## Plasma fatty acids of Pirc rats fed naproxen, EPA free acid or TP-252

F344 Pirc rats carry a truncating Apc mutation and develop colon tumors. They received a control AIN-93G diet or diets containing naproxen, 2% EPA as free acid, or low- or high-dose TP-252, a chemically stable EPA form, alone or combined with naproxen, for 20 weeks. Plasma from cardiac blood was analysed for fatty acids by targeted LC-MS/MS.

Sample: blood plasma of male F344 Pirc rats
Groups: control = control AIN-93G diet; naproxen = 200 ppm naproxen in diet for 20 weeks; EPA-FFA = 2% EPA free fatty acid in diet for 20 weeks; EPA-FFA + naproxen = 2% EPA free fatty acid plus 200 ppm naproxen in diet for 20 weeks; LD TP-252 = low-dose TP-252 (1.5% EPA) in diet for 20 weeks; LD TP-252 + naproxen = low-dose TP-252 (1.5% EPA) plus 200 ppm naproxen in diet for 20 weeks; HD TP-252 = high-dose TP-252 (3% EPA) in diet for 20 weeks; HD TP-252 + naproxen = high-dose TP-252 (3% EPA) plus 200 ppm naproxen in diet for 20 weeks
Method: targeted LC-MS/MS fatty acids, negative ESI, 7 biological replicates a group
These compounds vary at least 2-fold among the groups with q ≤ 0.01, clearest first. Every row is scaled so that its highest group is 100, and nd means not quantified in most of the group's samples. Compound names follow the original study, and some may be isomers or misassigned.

metabolite	control	naproxen	EPA-FFA	EPA-FFA + naproxen	LD TP-252	LD TP-252 + naproxen	HD TP-252	HD TP-252 + naproxen
Arachidonic acid	100	83	26	21	27	26	8	10
Dihomo-gamma-linolenic acid	100	83	26	20	26	29	8	9
EPA	9	8	96	88	90	100	73	94
Docosahexaenoic acid	100	60	64	34	49	39	19	25
Mead acid	100	100	75	40	50	45	15	20
FA 20:2	88	100	41	33	54	39	23	27
Docosapentaenoic acid	35	28	100	79	95	74	63	74
alpha-Linolenic acid	100	86	29	29	48	38	24	24
Eicosenoic acid	100	66	41	38	56	36	27	43
Palmitoleic acid	100	77	85	53	53	56	34	37
Oleic acid	100	64	55	47	62	49	36	37
FA 17:1	100	85	76	58	58	61	42	44

Arachidonic and dihomo-gamma-linolenic acids fall to roughly a quarter of control levels in EPA-fed rats and are lowest with high-dose TP-252. EPA rises about tenfold over control in the same groups, and n-3 docosapentaenoic acid about two- to threefold. Naproxen alone shifts the profile much less than the EPA diets.